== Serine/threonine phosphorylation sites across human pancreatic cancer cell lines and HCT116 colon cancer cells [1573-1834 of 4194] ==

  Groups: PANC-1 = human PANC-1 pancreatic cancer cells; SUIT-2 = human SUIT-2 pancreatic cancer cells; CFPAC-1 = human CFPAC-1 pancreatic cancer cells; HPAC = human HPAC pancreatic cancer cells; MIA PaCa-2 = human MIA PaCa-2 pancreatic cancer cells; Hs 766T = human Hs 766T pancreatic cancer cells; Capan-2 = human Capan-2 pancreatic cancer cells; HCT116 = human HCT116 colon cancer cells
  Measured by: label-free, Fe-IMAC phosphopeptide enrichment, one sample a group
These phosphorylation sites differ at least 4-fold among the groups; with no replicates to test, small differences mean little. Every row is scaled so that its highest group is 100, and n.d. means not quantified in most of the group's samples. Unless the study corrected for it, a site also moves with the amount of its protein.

gene	site	accession	name	PANC-1	SUIT-2	CFPAC-1	HPAC	MIA PaCa-2	Hs 766T	Capan-2	HCT116
OBI1	S719	Q5W0B1	ORC ubiquitin ligase 1	21	48	3	n.d.	53	100	n.d.	n.d.
HNRNPC	S233	P07910	Heterogeneous nuclear ribonucleoproteins C1/C2	34	50	45	100	80	15	72	75
SCRIB	S1606	Q14160	Protein scribble homolog	29	33	32	100	21	23	21	n.d.
NDRG3	T329	Q9UGV2	Protein NDRG3	n.d.	n.d.	n.d.	22	100	68	69	n.d.
FAM83G	S356	A6ND36	Protein FAM83G	27	n.d.	21	31	24	92	25	100
XPO4	S521	Q9C0E2	Exportin-4	41	47	15	45	51	100	49	61
SCRIB	S1439	Q14160	Protein scribble homolog	29	41	45	100	45	60	58	11
PHLDB1	S443	Q86UU1	Pleckstrin homology-like domain family B member 1	61	25	49	10	79	65	100	24
PALM2AKAP2	S862	Q9Y2D5	PALM2-AKAP2 fusion protein	20	n.d.	60	n.d.	52	100	n.d.	n.d.
OTUB1	S16	Q96FW1	Ubiquitin thioesterase OTUB1	40	23	34	64	78	100	73	44
ARHGAP35	S975	Q9NRY4	Rho GTPase-activating protein 35	100	55	58	92	21	17	29	13
STIM1	S519	Q13586	Stromal interaction molecule 1	100	n.d.	40	16	25	40	n.d.	27
PROM2	S815	Q8N271	Prominin-2	n.d.	n.d.	n.d.	n.d.	n.d.	n.d.	100	2
SRRM2	S1382	Q9UQ35	Serine/arginine repetitive matrix protein 2	45	35	26	21	34	48	41	100
FAM83H	S914	Q6ZRV2	Protein FAM83H	38	16	54	66	42	70	100	24
NEXN	S80	Q0ZGT2	Nexilin	100	n.d.	66	26	75	21	n.d.	n.d.
PPAN	S238 and/or S240	Q9NQ55	Suppressor of SWI4 1 homolog	91	56	33	44	73	46	22	100
HAT1	S361	O14929	Histone acetyltransferase type B catalytic subunit	38	39	11	18	35	38	41	100
DDX20	S714	Q9UHI6	Probable ATP-dependent RNA helicase DDX20	31	n.d.	n.d.	n.d.	n.d.	n.d.	21	100
MYL12A/MYL12B/MYL9	S19	P19105	Myosin regulatory light chain 12A	48	48	80	100	2	35	26	7
PDCL3	S234 and/or S236	Q9H2J4	Phosducin-like protein 3	n.d.	6	n.d.	12	5	n.d.	n.d.	100
DOCK5	S1766	Q9H7D0	Dedicator of cytokinesis protein 5	21	23	34	87	34	100	75	26
EPS8L2	S17	Q9H6S3	Epidermal growth factor receptor kinase substrate 8-like protein 2	17	n.d.	98	89	52	n.d.	100	7
EPS15L1	S108	Q9UBC2	Epidermal growth factor receptor substrate 15-like 1	100	30	3	5	34	46	44	83
RHPN2/RHPN2P1	T606	Q8IUC4	Rhophilin-2	100	16	76	65	14	3	30	6
NOM1	S280 and/or T287	Q5C9Z4	Nucleolar MIF4G domain-containing protein 1	94	35	12	28	63	34	43	100
SEPTIN9	T49	Q9UHD8	Septin-9	100	44	47	25	43	24	27	16
SDAD1	S585	Q9NVU7	Protein SDA1 homolog	53	70	27	39	55	19	17	100
BCLAF1	S300	Q9NYF8	Bcl-2-associated transcription factor 1	37	40	n.d.	n.d.	26	12	12	100
TJP3	S106	O95049	Tight junction protein ZO-3	n.d.	n.d.	n.d.	n.d.	n.d.	n.d.	100	11
EPB41L2	S715	O43491	Band 4.1-like protein 2	72	83	63	n.d.	100	14	31	32
ABLIM3	S388	O94929	Actin-binding LIM protein 3	68	n.d.	33	100	n.d.	15	60	9
CCM2	S384	Q9BSQ5	Cerebral cavernous malformations 2 protein	100	25	37	44	49	41	55	14
TJP2	T455	Q9UDY2	Tight junction protein 2	4	8	34	100	15	n.d.	39	3
EML4	T899	Q9HC35	Echinoderm microtubule-associated protein-like 4	69	100	85	51	26	n.d.	68	17
TCEAL4	S102	Q96EI5	Transcription elongation factor A protein-like 4	54	44	30	17	100	61	58	19
MPRIP	S977	Q6WCQ1	Myosin phosphatase Rho-interacting protein	23	62	100	55	59	45	32	15
HNRNPA2B1	S344	P22626	Heterogeneous nuclear ribonucleoproteins A2/B1	12	9	20	21	13	4	9	100
RPUSD2	S68	Q8IZ73	Pseudouridylate synthase RPUSD2	28	38	20	28	64	59	31	100
ESYT2	T705	A0FGR8	Extended synaptotagmin-2	23	21	32	100	n.d.	n.d.	n.d.	n.d.
ESYT2	T701	A0FGR8	Extended synaptotagmin-2	23	n.d.	32	100	n.d.	n.d.	n.d.	n.d.
WASHC2A	S539	Q641Q2	WASH complex subunit 2A	100	75	41	48	46	50	29	8
NHSL3	S327	Q9P206	NHS-like protein 3	13	24	59	100	23	45	66	18
REPS1	S562	Q96D71	RalBP1-associated Eps domain-containing protein 1	47	100	25	40	50	43	64	84
TPD52	S176	P55327	Tumor protein D52	31	22	13	9	16	20	66	100
PJA1	S70	Q8NG27	E3 ubiquitin-protein ligase Praja-1	12	34	100	14	18	41	44	16
MARK2	S569	Q7KZI7	Serine/threonine-protein kinase MARK2	18	23	100	22	32	21	26	16
TNKS1BP1	S920	Q9C0C2	182 kDa tankyrase-1-binding protein	14	10	100	19	n.d.	68	20	8
IWS1	T67	Q96ST2	Protein IWS1 homolog	17	23	27	42	42	65	100	60
SFPQ	T687	P23246	Splicing factor, proline- and glutamine-rich	60	46	13	19	100	33	30	95
TOM1	S462	O60784	Target of Myb1 membrane trafficking protein	68	45	100	94	14	44	23	95
PCM1	S68	Q15154	Pericentriolar material 1 protein	12	31	17	29	n.d.	53	35	100
MACF1	S4496	Q9UPN3	Microtubule-actin cross-linking factor 1, isoforms 1/2/3/4/5	90	96	61	27	100	75	23	23
EGFR	S1064	P00533	Epidermal growth factor receptor	37	23	51	10	100	12	23	n.d.
MYPN	S759	Q86TC9	Myopalladin	100	8	n.d.	n.d.	n.d.	n.d.	n.d.	n.d.
DENND4C	S1278	Q5VZ89	DENN domain-containing protein 4C	16	51	50	72	100	61	79	72
AGFG1	S293	P52594	Arf-GAP domain and FG repeat-containing protein 1	23	11	9	9	6	13	13	100
MAP1S	S582	Q66K74	Microtubule-associated protein 1S	60	43	n.d.	n.d.	23	50	52	100
NOB1	S201	Q9ULX3	RNA-binding protein NOB1	35	41	18	26	39	58	23	100
AHNAK	S41	Q09666	Neuroblast differentiation-associated protein AHNAK	100	30	54	44	74	62	23	4
LSR	S436	Q86X29	Lipolysis-stimulated lipoprotein receptor	15	n.d.	39	100	n.d.	n.d.	32	35
MYO18A	S101 and/or S102	Q92614	Unconventional myosin-XVIIIa	19	33	100	42	40	7	25	26
IRF2BP2	S240	Q7Z5L9	Interferon regulatory factor 2-binding protein 2	26	53	98	100	19	48	66	30
NHERF2	S254	Q15599	Na(+)/H(+) exchange regulatory cofactor NHE-RF2	11	n.d.	100	14	10	84	15	12
UNG	T60 and/or S64	P13051	Uracil-DNA glycosylase	10	38	100	81	62	n.d.	n.d.	55
SLK	S571	Q9H2G2	STE20-like serine/threonine-protein kinase	21	53	73	100	23	89	90	12
HIRIP3	S330 and/or S332 and/or S333	Q9BW71	HIRA-interacting protein 3	16	19	46	27	63	63	100	n.d.
AIF1L	S134	Q9BQI0	Allograft inflammatory factor 1-like	n.d.	4	n.d.	10	n.d.	100	10	5
ITGB4	S1521	P16144	Integrin beta-4	n.d.	16	100	38	14	14	69	n.d.
MELK	S529	Q14680	Maternal embryonic leucine zipper kinase	64	68	7	55	100	85	64	49
PPP1R14B	S32	Q96C90	Protein phosphatase 1 regulatory subunit 14B	12	31	33	15	58	100	47	49
IRS2	S805	Q9Y4H2	Insulin receptor substrate 2	7	39	39	100	27	n.d.	31	7
TMOD3	S25	Q9NYL9	Tropomodulin-3	59	24	58	85	69	100	61	33
RGPD3/RGPD1/RGPD2/…	S1535	A6NKT7	RanBP2-like and GRIP domain-containing protein 3	51	49	7	21	28	33	31	100
CEP135	S439	Q66GS9	Centrosomal protein of 135 kDa	22	47	35	33	32	n.d.	n.d.	100
CAPG	S337	P40121	Macrophage-capping protein	n.d.	n.d.	n.d.	7	7	5	100	n.d.
H1-10	S31	Q92522	Histone H1.10	61	46	30	10	100	65	51	78
FOXK2	S428	Q01167	Forkhead box protein K2	56	43	23	23	40	18	47	100
IGF2BP2	S164	Q9Y6M1	Insulin-like growth factor 2 mRNA-binding protein 2	65	34	46	20	100	8	21	57
ZYX	S267	Q15942	Zyxin	98	100	71	86	85	62	57	24
GTF3C1	S1068	Q12789	General transcription factor 3C polypeptide 1	75	84	36	60	100	23	36	99
PHLDB2	S980	Q86SQ0	Pleckstrin homology-like domain family B member 2	n.d.	22	n.d.	18	100	33	n.d.	14
HMGA2	S101 and/or S105	P52926	High mobility group protein HMGI-C	29	12	36	9	n.d.	6	8	100
RBL1	S640	P28749	Retinoblastoma-like protein 1	13	47	n.d.	13	72	100	44	33
UBA1	S46	P22314	Ubiquitin-like modifier-activating enzyme 1	23	41	100	30	21	65	48	38
ABCC1	S919	P33527	Multidrug resistance-associated protein 1	100	37	11	35	16	59	36	n.d.
PARD3	S221	Q8TEW0	Partitioning defective 3 homolog	44	100	n.d.	35	54	25	80	13
PLEKHG3	S76	A1L390	Pleckstrin homology domain-containing family G member 3	38	28	100	54	25	19	47	36
MDC1	S780	Q14676	Mediator of DNA damage checkpoint protein 1	50	24	n.d.	18	35	23	15	100
SHC1	S139	P29353	SHC-transforming protein 1	52	31	100	30	20	56	80	n.d.
CCDC86	S113	Q9H6F5	Coiled-coil domain-containing protein 86	n.d.	53	n.d.	17	80	99	42	100
PHLDB2	T404	Q86SQ0	Pleckstrin homology-like domain family B member 2	n.d.	28	24	32	100	54	13	15
PHRF1	S1360 and/or S1371	Q9P1Y6	PHD and RING finger domain-containing protein 1	100	n.d.	20	n.d.	60	22	57	38
MARCKSL1	S165	P49006	MARCKS-related protein	12	16	24	12	10	12	23	100
CRACDL	S609	Q6NV74	CRACD-like protein	n.d.	n.d.	n.d.	n.d.	n.d.	100	3	n.d.
KIAA1671	S1701	Q9BY89	Uncharacterized protein KIAA1671	35	19	50	48	28	100	18	40
MARCKS	S101	P29966	Myristoylated alanine-rich C-kinase substrate	n.d.	21	67	88	23	100	69	16
G3BP2	T227	Q9UN86	Ras GTPase-activating protein-binding protein 2	24	78	56	58	59	19	43	100
EPS8L1	T553	Q8TE68	Epidermal growth factor receptor kinase substrate 8-like protein 1	n.d.	n.d.	66	100	n.d.	n.d.	83	2
INCENP	S263	Q9NQS7	Inner centromere protein	n.d.	47	17	25	88	43	45	100
IRS2	T520	Q9Y4H2	Insulin receptor substrate 2	9	33	34	100	17	n.d.	46	10
HDGF	S206	P51858	Hepatoma-derived growth factor	24	23	n.d.	100	49	n.d.	52	n.d.
HDGF	T200	P51858	Hepatoma-derived growth factor	24	n.d.	n.d.	100	49	n.d.	n.d.	n.d.
STK39	S385	Q9UEW8	STE20/SPS1-related proline-alanine-rich protein kinase	21	22	20	100	13	22	77	36
ARRB1	S412	P49407	Beta-arrestin-1	48	58	32	26	15	39	100	10
MYO1C	S408	O00159	Unconventional myosin-Ic	54	63	100	70	80	21	39	39
BIN1	S298	O00499	Myc box-dependent-interacting protein 1	45	33	100	n.d.	70	29	82	22
NUP214	S940	P35658	Nuclear pore complex protein Nup214	84	100	48	55	63	9	65	100
ZNF318	S173	Q5VUA4	Zinc finger protein 318	100	80	53	43	47	53	18	47
OGFOD1	T114	Q8N543	Prolyl 3-hydroxylase OGFOD1	60	35	21	41	35	24	34	100
RAPH1	S894	Q70E73	Ras-associated and pleckstrin homology domains-containing protein 1	55	36	40	100	93	32	33	20
RBMS2	S106	Q15434	RNA-binding motif, single-stranded-interacting protein 2	7	100	71	19	78	25	30	3
PRKAR1B	S77	P31321	cAMP-dependent protein kinase type I-beta regulatory subunit	71	n.d.	4	n.d.	n.d.	100	n.d.	54
FCHO2	S312	Q0JRZ9	F-BAR domain only protein 2	69	100	25	73	16	45	35	n.d.
SCEL	S312	O95171	Sciellin	n.d.	n.d.	41	100	5	n.d.	39	n.d.
JCAD	S1044	Q9P266	Junctional cadherin 5-associated protein	100	6	27	61	n.d.	n.d.	4	27
ITPRID2	T87	P28290	Protein ITPRID2	n.d.	8	n.d.	n.d.	15	14	18	100
HNF1B	S279	P35680	Hepatocyte nuclear factor 1-beta	n.d.	100	24	n.d.	n.d.	n.d.	10	n.d.
CTU2	S508	Q2VPK5	Cytoplasmic tRNA 2-thiolation protein 2	22	33	25	18	31	26	34	100
BBX	S844	Q8WY36	HMG box transcription factor BBX	79	100	45	55	88	23	69	24
EIF3B	S152	P55884	Eukaryotic translation initiation factor 3 subunit B	n.d.	17	32	66	n.d.	49	71	100
KIAA1671	S1488	Q9BY89	Uncharacterized protein KIAA1671	36	18	70	25	18	100	16	37
SOX13	S386	Q9UN79	Transcription factor SOX-13	n.d.	4	10	7	n.d.	100	6	5
ITPRID2	S869	P28290	Protein ITPRID2	n.d.	33	100	20	9	n.d.	13	39
LASP1	T68	Q14847	LIM and SH3 domain protein 1	10	29	100	16	51	31	62	26
SENP3	S181	Q9H4L4	Sentrin-specific protease 3	48	83	19	40	100	43	42	60
CAVIN1	S202 and/or S203	Q6NZI2	Caveolae-associated protein 1	16	7	n.d.	n.d.	40	100	30	n.d.
GPAT3	S68	Q53EU6	Glycerol-3-phosphate acyltransferase 3	21	n.d.	100	n.d.	n.d.	n.d.	n.d.	n.d.
ARHGEF5	S184	Q12774	Rho guanine nucleotide exchange factor 5	12	n.d.	n.d.	39	11	n.d.	100	n.d.
CAVIN1	S167	Q6NZI2	Caveolae-associated protein 1	100	67	n.d.	31	n.d.	n.d.	n.d.	14
PCYT1A	S329 and/or S331	P49585	Choline-phosphate cytidylyltransferase A	100	34	72	22	67	73	56	32
GBF1	S1774	Q92538	Golgi-specific brefeldin A-resistance guanine nucleotide exchange factor 1	28	47	100	28	9	85	27	55
AJUBA	S137	Q96IF1	LIM domain-containing protein ajuba	63	n.d.	41	100	30	61	n.d.	24
DHX34	S749 and/or S750	Q14147	Probable ATP-dependent RNA helicase DHX34	48	39	10	47	39	55	33	100
PIK3C2A	S338	O00443	Phosphatidylinositol 4-phosphate 3-kinase C2 domain-containing subunit alpha	100	90	46	32	64	32	17	17
IRS1	S1078	P35568	Insulin receptor substrate 1	53	66	100	72	20	42	37	n.d.
MCM3	S672	P25205	DNA replication licensing factor MCM3	22	33	37	29	38	44	17	100
TRPV2	S751	Q9Y5S1	Transient receptor potential cation channel subfamily V member 2	18	n.d.	100	n.d.	n.d.	n.d.	n.d.	n.d.
ST13	S75 and/or S76 and/or S79	P50502	Hsc70-interacting protein	19	24	28	100	40	93	61	80
FAM83B	S388	Q5T0W9	Protein FAM83B	n.d.	n.d.	100	13	n.d.	n.d.	11	n.d.
FKBP15	S1114	Q5T1M5	FK506-binding protein 15	100	79	12	49	33	29	28	17
AHNAK	S4220	Q09666	Neuroblast differentiation-associated protein AHNAK	45	n.d.	36	n.d.	n.d.	100	29	5
BICC1	S766	Q9H694	Protein bicaudal C homolog 1	n.d.	49	100	n.d.	5	n.d.	18	n.d.
ARHGAP12	S240	Q8IWW6	Rho GTPase-activating protein 12	35	55	100	n.d.	60	23	65	39
WDR44	S470 and/or S471 and/or S472	Q5JSH3	WD repeat-containing protein 44	45	19	70	47	28	63	100	72
RIOK2	S382 and/or S385	Q9BVS4	Serine/threonine-protein kinase RIO2	n.d.	n.d.	n.d.	n.d.	6	19	n.d.	100
ERCC5	S341	P28715	DNA excision repair protein ERCC-5	20	59	44	67	53	70	100	39
AKAP13	S2449	Q12802	A-kinase anchor protein 13	n.d.	21	100	n.d.	n.d.	9	14	n.d.
PNPO	S241	Q9NVS9	Pyridoxine-5'-phosphate oxidase	n.d.	9	100	12	5	n.d.	43	n.d.
LMNA	T548	P02545	Prelamin-A/C	76	61	100	48	12	96	19	n.d.
KCTD3	S711	Q9Y597	BTB/POZ domain-containing protein KCTD3	17	14	80	19	17	45	100	14
PPP1R13L	S358	Q8WUF5	RelA-associated inhibitor	33	36	67	100	30	14	62	n.d.
PLEKHA2	S184	Q9HB19	Pleckstrin homology domain-containing family A member 2	4	15	100	36	36	33	46	6
WWTR1	S117	Q9GZV5	WW domain-containing transcription regulator protein 1	27	16	100	n.d.	n.d.	9	9	n.d.
ABI1	S231	Q8IZP0	Abl interactor 1	54	21	100	54	41	79	63	14
PPM1H	S124	Q9ULR3	Protein phosphatase 1H	6	n.d.	n.d.	11	39	4	100	25
FOSL2	S200	P15408	Fos-related antigen 2	10	7	23	100	15	8	57	11
SAMHD1	S18	Q9Y3Z3	Deoxynucleoside triphosphate triphosphohydrolase SAMHD1	15	87	n.d.	n.d.	30	100	n.d.	40
LMNA	S429	P02545	Prelamin-A/C	54	52	100	53	20	67	28	27
ARID1A	S696	O14497	AT-rich interactive domain-containing protein 1A	97	n.d.	100	36	n.d.	n.d.	24	56
TCP1	S544	P17987	T-complex protein 1 subunit alpha	100	70	47	66	36	51	31	24
NES	S1418	P48681	Nestin	100	64	56	n.d.	76	13	n.d.	n.d.
ADGRE5	S831	P48960	Adhesion G protein-coupled receptor E5	31	27	100	21	20	68	33	51
BAZ1A	S1413	Q9NRL2	Bromodomain adjacent to zinc finger domain protein 1A	49	53	35	11	19	28	22	100
DNMBP	S1370	Q6XZF7	Dynamin-binding protein	4	100	8	n.d.	70	n.d.	75	n.d.
ZFP36L2	S426	P47974	mRNA decay activator protein ZFP36L2	31	61	39	100	84	61	22	19
HEXIM2	S76	Q96MH2	Protein HEXIM2	31	18	73	23	32	15	85	100
HMOX1	S229	P09601	Heme oxygenase 1	100	11	4	26	20	4	10	89
MINDY1	S103	Q8N5J2	Ubiquitin carboxyl-terminal hydrolase MINDY-1	n.d.	7	100	13	6	12	43	n.d.
CSRP1	S192	P21291	Cysteine and glycine-rich protein 1	100	5	27	58	67	77	22	46
CTU2	S419	Q2VPK5	Cytoplasmic tRNA 2-thiolation protein 2	14	24	11	7	n.d.	n.d.	7	100
NYX	S195	Q9GZU5	Nyctalopin	n.d.	74	40	67	<1	57	100	56
RAD9A	S277	Q99638	Cell cycle checkpoint control protein RAD9A	49	40	24	58	32	30	38	100
PRKAR1B	S3	P31321	cAMP-dependent protein kinase type I-beta regulatory subunit	100	22	8	18	23	74	23	26
PARD3	S1223	Q8TEW0	Partitioning defective 3 homolog	16	37	100	18	n.d.	14	42	31
BRAF	S151	P15056	Serine/threonine-protein kinase B-raf	51	61	64	100	21	61	89	24
HDAC7	S486	Q8WUI4	Histone deacetylase 7	15	40	79	18	28	100	28	15
IRS2	S560	Q9Y4H2	Insulin receptor substrate 2	n.d.	23	29	100	47	n.d.	25	10
RAB11FIP1	S528	Q6WKZ4	Rab11 family-interacting protein 1	9	50	100	61	16	n.d.	41	12
ARID1A	S1755	O14497	AT-rich interactive domain-containing protein 1A	100	n.d.	22	18	n.d.	n.d.	24	46
EPB41	S555	P11171	Protein 4.1	14	n.d.	76	n.d.	13	15	100	44
RANBP9	S487	Q96S59	Ran-binding protein 9	n.d.	21	n.d.	28	35	38	34	100
RANBP9	S477	Q96S59	Ran-binding protein 9	32	21	n.d.	28	35	38	34	100
TJP2	S440	Q9UDY2	Tight junction protein 2	6	n.d.	41	n.d.	47	3	100	n.d.
PHLDB2	S204	Q86SQ0	Pleckstrin homology-like domain family B member 2	6	33	n.d.	n.d.	100	n.d.	12	14
TBC1D1	S237	Q86TI0	TBC1 domain family member 1	7	63	6	14	44	10	100	4
STIM1	S575	Q13586	Stromal interaction molecule 1	100	26	51	14	21	25	n.d.	11
SVIL	T852	O95425	Supervillin	33	21	69	43	60	55	100	n.d.
HIRIP3	T84 and/or S87	Q9BW71	HIRA-interacting protein 3	29	9	16	15	49	37	100	87
TCOF1	S381	Q13428	Treacle protein	34	83	15	37	28	30	38	100
PTPN14	S620	Q15678	Tyrosine-protein phosphatase non-receptor type 14	66	20	100	69	88	38	64	15
ARHGEF18	S1291	Q6ZSZ5	Rho guanine nucleotide exchange factor 18	62	30	100	93	31	38	53	24
ARHGDIA	S24	P52565	Rho GDP-dissociation inhibitor 1	37	25	100	32	24	28	27	18
AKAP1	S151	Q92667	A-kinase anchor protein 1, mitochondrial	n.d.	56	100	n.d.	17	23	46	26
H1-5	T11	P16401	Histone H1.5	54	39	62	11	100	53	67	n.d.
EPB41L1	T686	Q9H4G0	Band 4.1-like protein 1	n.d.	9	8	48	n.d.	100	36	n.d.
GPN1	S314	Q9HCN4	GPN-loop GTPase 1	32	28	45	23	19	39	28	100
REPS1	S272	Q96D71	RalBP1-associated Eps domain-containing protein 1	24	43	28	67	92	36	90	100
SLC4A2	S173	P04920	Anion exchange protein 2	53	51	15	49	19	70	100	23
PAK1	S144	Q13153	Serine/threonine-protein kinase PAK 1	15	35	40	58	25	16	100	29
SSH3	S87	Q8TE77	Protein phosphatase Slingshot homolog 3	17	n.d.	n.d.	100	24	28	56	22
MICALL1	S295	Q8N3F8	MICAL-like protein 1	27	17	59	77	55	100	37	14
PDE12	S220	Q6L8Q7	2',5'-phosphodiesterase 12	44	65	23	100	68	52	16	99
WDHD1	S333	O75717	WD repeat and HMG-box DNA-binding protein 1	31	52	31	70	100	2	40	89
ITPR3	S1832	Q14573	Inositol 1,4,5-trisphosphate-gated calcium channel ITPR3	n.d.	n.d.	31	n.d.	100	11	28	n.d.
TBC1D1	S263	Q86TI0	TBC1 domain family member 1	n.d.	n.d.	n.d.	6	24	5	100	n.d.
CDK11A	S577 and/or T583	Q9UQ88	Cyclin-dependent kinase 11A	89	100	36	73	47	23	28	20
ABCC3	S908	O15438	ATP-binding cassette sub-family C member 3	n.d.	n.d.	100	33	12	8	50	3
HNRNPUL2	S168	Q1KMD3	Heterogeneous nuclear ribonucleoprotein U-like protein 2	28	25	89	60	100	27	44	21
FXR2	S566	P51116	RNA-binding protein FXR2	54	39	16	26	100	47	18	68
ARHGAP23	S423	Q9P227	Rho GTPase-activating protein 23	n.d.	n.d.	100	80	89	34	23	n.d.
CEP170B	S1179	Q9Y4F5	Centrosomal protein of 170 kDa protein B	15	21	100	93	24	n.d.	29	39
ARHGAP18	S66	Q8N392	Rho GTPase-activating protein 18	9	100	38	75	70	53	9	95
TIMELESS	S1121	Q9UNS1	Protein timeless homolog	17	9	n.d.	n.d.	12	n.d.	8	100
SPTAN1	S1323	Q13813	Spectrin alpha chain, non-erythrocytic 1	18	100	69	42	5	16	34	n.d.
NGEF	S606	Q8N5V2	Ephexin-1	4	10	n.d.	n.d.	n.d.	100	n.d.	n.d.
PARVA	S4	Q9NVD7	Alpha-parvin	45	n.d.	15	11	100	30	14	46
BET1L	S9	Q9NYM9	BET1-like protein	100	27	16	19	15	9	23	28
TJP1	S810 and/or S828	Q07157	Tight junction protein 1	n.d.	n.d.	100	51	4	n.d.	20	8
RSF1	S397	Q96T23	Remodeling and spacing factor 1	65	100	11	24	100	65	68	26
APPL1	S401	Q9UKG1	DCC-interacting protein 13-alpha	33	100	44	98	77	63	42	10
CAPZA1	S9	P52907	F-actin-capping protein subunit alpha-1	28	34	14	60	48	100	34	74
HNRNPD	T193	Q14103	Heterogeneous nuclear ribonucleoprotein D0	n.d.	n.d.	n.d.	n.d.	66	n.d.	100	16
NIBAN1	S579	Q9BZQ8	Protein Niban 1	n.d.	32	n.d.	100	n.d.	n.d.	15	n.d.
TPR	T2116	P12270	Nucleoprotein TPR	100	57	39	25	55	21	5	21
CXADR	S332	P78310	Coxsackievirus and adenovirus receptor	27	n.d.	100	8	2	n.d.	21	48
TOP2B	S1466	Q02880	DNA topoisomerase 2-beta	67	84	24	100	87	50	94	72
SLC4A7/SLC4A10	S233	Q9Y6M7	Sodium bicarbonate cotransporter 3	100	60	5	15	14	11	6	50
ASF1A	S166	Q9Y294	Histone chaperone ASF1A	n.d.	100	24	54	55	43	n.d.	18
MCM4	T110	P33991	DNA replication licensing factor MCM4	27	45	8	8	63	43	n.d.	100
CTPS2	S571 and/or S574	Q9NRF8	CTP synthase 2	12	17	100	52	n.d.	94	80	97
CCDC88A	S1653	Q3V6T2	Girdin	100	91	35	39	45	56	16	4
MAP1B	T704	P46821	Microtubule-associated protein 1B	100	47	76	11	n.d.	10	2	4
PHLDB2	T898	Q86SQ0	Pleckstrin homology-like domain family B member 2	n.d.	14	18	16	100	32	7	11
DBR1	S514	Q9UK59	Lariat debranching enzyme	42	45	28	20	50	58	25	100
TBC1D4	S666	O60343	TBC1 domain family member 4	9	48	4	29	67	97	29	100
CEP170	S466	Q5SW79	Centrosomal protein of 170 kDa	100	59	66	23	22	78	24	n.d.
AKAP13	T2467	Q12802	A-kinase anchor protein 13	n.d.	n.d.	100	15	24	14	3	n.d.
PNN	S66	Q9H307	Pinin	26	18	78	18	29	16	8	100
PHACTR4	S590	Q8IZ21	Phosphatase and actin regulator 4	100	44	68	38	n.d.	43	20	n.d.
RBL1	T369	P28749	Retinoblastoma-like protein 1	17	54	n.d.	10	89	100	63	30
AKAP12	S1727	Q02952	A-kinase anchor protein 12	51	n.d.	31	n.d.	61	n.d.	8	100
SH2D5	S231	Q6ZV89	SH2 domain-containing protein 5	100	n.d.	51	38	79	n.d.	21	5
EPS15L1	S575	Q9UBC2	Epidermal growth factor receptor substrate 15-like 1	40	47	72	68	50	43	100	23
CAVIN1	S169	Q6NZI2	Caveolae-associated protein 1	44	18	5	n.d.	n.d.	100	2	n.d.
SARG	S519	Q9BW04	Specifically androgen-regulated gene protein	n.d.	n.d.	28	100	5	4	27	n.d.
KANK2	S323	Q63ZY3	KN motif and ankyrin repeat domain-containing protein 2	100	34	20	36	64	95	56	37
RPL12	S38	P30050	Large ribosomal subunit protein uL11	28	15	42	24	56	100	36	29
HJURP	S412	Q8NCD3	Holliday junction recognition protein	63	72	22	24	100	32	20	52
PKP2	S251	Q99959	Plakophilin-2	n.d.	32	74	100	31	4	49	12
MEF2A	S408	Q02078	Myocyte-specific enhancer factor 2A	9	15	18	26	31	100	32	16
NOP14	S96	P78316	Nucleolar protein 14	19	29	n.d.	5	68	36	16	100
PEAK1	S281	Q9H792	Inactive tyrosine-protein kinase PEAK1	50	23	100	40	40	56	74	38
CAVIN1	S366	Q6NZI2	Caveolae-associated protein 1	n.d.	29	15	57	27	100	46	27
EIF4G2	S395	P78344	Eukaryotic translation initiation factor 4 gamma 2	100	28	37	23	19	54	53	18
PARD3	S873	Q8TEW0	Partitioning defective 3 homolog	26	47	100	n.d.	36	11	18	46
DSP	S176	P15924	Desmoplakin	n.d.	n.d.	100	18	n.d.	n.d.	16	11
QSER1	S1230 and/or S1231	Q2KHR3	Glutamine and serine-rich protein 1	47	38	n.d.	22	35	31	25	100
KHNYN	S10	O15037	Protein KHNYN	24	34	100	38	20	13	47	28
SQSTM1	S152	Q13501	Sequestosome-1	13	n.d.	100	n.d.	n.d.	n.d.	10	5
GPS1	S468	Q13098	COP9 signalosome complex subunit 1	46	13	7	9	n.d.	n.d.	n.d.	100
LIG4	S715	P49917	DNA ligase 4	40	n.d.	9	19	100	57	n.d.	93